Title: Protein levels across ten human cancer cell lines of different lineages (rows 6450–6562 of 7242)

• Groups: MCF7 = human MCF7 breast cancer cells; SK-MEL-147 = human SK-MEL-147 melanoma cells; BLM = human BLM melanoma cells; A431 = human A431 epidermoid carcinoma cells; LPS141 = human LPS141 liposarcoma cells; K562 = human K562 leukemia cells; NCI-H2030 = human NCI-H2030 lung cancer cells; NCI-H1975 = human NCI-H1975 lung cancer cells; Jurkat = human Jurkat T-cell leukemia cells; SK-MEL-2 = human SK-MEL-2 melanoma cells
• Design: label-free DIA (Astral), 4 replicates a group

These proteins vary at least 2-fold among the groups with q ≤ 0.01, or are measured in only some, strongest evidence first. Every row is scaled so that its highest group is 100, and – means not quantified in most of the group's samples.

Gene,MCF7,SK-MEL-147,BLM,A431,LPS141,K562,NCI-H2030,NCI-H1975,Jurkat,SK-MEL-2
PIP5K1C,36,97,51,78,88,76,67,100,43,58
CENATAC,–,78,76,57,56,–,75,100,88,40
TMC4,100,–,–,41,–,–,–,–,–,–
TMED2,100,64,89,93,69,40,56,62,40,71
CDKN2AIPNL,–,–,87,22,77,–,53,–,100,–
KCTD21,100,44,71,37,–,–,43,74,55,–
CALR,64,84,47,85,61,39,64,100,65,53
CLEC11A,–,–,71,–,100,44,–,–,–,85
ZNF280D,54,–,–,39,100,55,86,27,–,–
METTL18,65,51,78,65,61,73,41,49,100,50
SEC13,100,71,89,49,95,75,62,88,55,80
MTFP1,81,38,43,63,83,81,100,97,64,62
BRI3,42,29,–,58,38,–,49,68,–,100
SIX5,93,29,99,65,–,78,100,–,–,80
BRSK2,–,58,41,–,–,–,–,81,28,100
NRG1,–,43,69,–,100,–,–,36,–,–
ZNF587,–,85,92,–,–,100,24,–,–,–
SCO2,66,52,69,41,34,42,76,100,34,38
DNAJC10,29,44,53,100,79,65,67,58,38,59
CDH1,62,–,–,100,–,–,–,–,–,–
ALPK2,–,–,100,–,29,–,–,–,–,–
EXOSC2,47,100,91,58,66,90,55,55,68,61
EIF1AY/EIF1AX,43,65,88,86,59,92,65,100,63,71
TRIM56,82,72,75,76,46,100,82,74,93,79
ZDHHC18,100,77,84,77,66,66,54,29,78,56
ARHGAP26,–,–,–,44,63,–,–,60,100,65
DPH2,73,100,75,47,62,63,57,60,64,85
SNX16,52,32,33,42,100,39,37,–,59,60
MFHAS1,–,–,–,–,–,–,–,–,100,31
PAPOLG,54,74,49,64,86,49,93,60,100,63
TENM3,–,52,26,–,66,–,–,100,–,34
INTS6,100,83,62,80,66,57,65,45,98,60
MANEA,39,32,60,100,82,38,43,58,77,33
PNPLA2,33,34,49,100,42,56,44,41,51,60
MYBL2,69,68,70,84,73,100,57,65,97,37
GRAMD1C,–,86,–,51,55,–,42,–,100,–
UBN1,53,40,49,55,54,91,42,44,100,75
SLC38A9,45,56,–,34,48,100,29,–,75,25
YY2,85,70,57,55,55,66,55,42,100,48
MED30,67,52,46,59,49,38,47,40,100,37
TMEM9,93,72,44,81,64,100,61,47,42,56
CPEB1,–,–,–,–,24,–,–,–,100,36
ZNF219,45,–,–,–,–,–,100,–,45,24
NEK3,54,–,46,–,46,51,100,23,60,–
CYB5B,55,48,50,84,31,40,100,55,42,55
TRMT12,100,–,–,–,53,49,35,–,58,26
PPP2R2D,78,98,80,47,68,60,73,75,100,48
ULK1,100,39,36,45,–,29,32,36,–,32
VBP1,59,83,99,49,84,81,91,100,85,67
CYTH2,62,100,40,59,54,29,35,49,–,52
APTX,56,46,99,67,78,76,47,78,82,100
CCNT2,78,96,92,98,100,81,91,50,81,51
HCFC2,69,88,67,45,76,54,58,85,100,95
NCS1,51,100,50,–,–,31,48,68,–,36
MEX3B,49,35,–,–,100,43,–,–,–,–
KXD1,70,52,58,51,39,49,86,60,100,39
SH3TC2,–,36,–,–,39,–,–,–,–,100
CSNK1G1,76,61,63,58,66,44,63,51,100,70
NCOA4,48,62,100,55,57,49,53,56,–,42
ZBTB7B,100,44,31,57,–,53,42,39,–,–
MED22,95,74,74,57,55,91,80,68,100,43
GCNT1,57,–,28,–,25,–,–,100,–,–
IMMP2L,26,–,61,32,–,100,–,–,34,34
KMT2C,100,55,49,73,47,66,61,99,45,83
LARP1B,–,47,30,35,45,100,37,36,32,33
PRPF38B,76,47,73,96,100,53,39,50,75,72
HOXA5,33,–,–,100,–,–,–,–,–,–
KLF4,100,–,–,51,–,–,–,29,–,–
SLC19A1,100,67,76,68,70,70,88,88,66,48
TPK1,36,–,–,45,–,57,36,100,54,–
TPCN1,–,–,61,52,44,28,50,100,30,57
RGPD8/RGPD5,40,32,100,64,76,–,69,57,–,40
SEC61A2,74,45,65,54,63,–,100,46,40,64
PLEKHF1,100,59,91,84,75,72,35,66,69,59
RRP15,48,60,86,80,88,100,85,62,89,84
TAF12,100,55,73,71,45,88,78,74,92,59
CSTB,94,67,55,100,73,48,91,48,46,62
PHYKPL,100,–,–,61,58,48,–,–,–,23
ELOC,100,61,54,63,57,56,90,61,41,52
MICB,43,66,100,–,32,34,38,60,–,–
ICE1,47,77,39,66,47,43,65,92,100,41
CFAP97,–,70,66,100,81,54,69,69,49,57
HDAC5,–,–,–,–,100,93,32,–,–,–
LARP4,74,100,66,85,60,58,49,54,59,61
FAM200C,–,–,64,46,56,41,39,37,–,100
SUPT7L,57,84,100,52,32,52,77,67,60,63
SIK2,–,51,100,–,63,41,–,87,55,64
AS3MT,–,–,–,–,–,–,–,100,46,–
ALS2,64,47,100,38,59,38,93,61,65,73
OSBPL7,46,29,–,–,–,100,–,–,–,37
SLC2A4RG,100,–,–,47,–,44,60,–,47,–
TRAF3IP2,63,29,–,98,60,–,39,41,–,100
ARHGAP4,–,–,–,–,–,89,54,–,100,–
GUCY1B1,–,–,–,–,30,–,–,–,100,–
PRDM10,72,68,62,57,72,92,55,74,100,46
GTF2A1,39,64,57,91,72,87,100,65,73,59
TRPV4,–,33,–,–,–,–,–,–,–,100
MRM2,81,60,100,75,55,93,47,86,50,87
CLYBL,43,–,–,35,57,56,47,–,100,–
ZNF562,–,68,–,–,–,–,51,100,–,31
MLXIP,59,57,34,52,60,57,–,50,56,100
CDK3,–,–,73,55,36,–,–,27,100,56
ANKRD13D,64,55,–,–,38,–,34,100,43,39
DMWD,57,100,34,51,92,43,72,42,–,66
DMD,–,–,–,–,–,100,–,–,–,45
WDR25,76,59,75,46,50,39,96,43,73,100
RAB39B,100,41,–,–,48,–,–,–,70,37
ANKRD29,–,–,–,–,–,100,45,57,–,–
NEK4,47,100,71,62,72,51,94,90,92,60
GMEB2,100,81,72,76,76,63,52,54,91,48
UBTD2/UBTD1,60,94,60,87,91,–,75,62,40,100
RRAD,–,–,–,–,42,–,–,100,–,–
RCOR3,54,52,47,55,74,100,54,51,85,61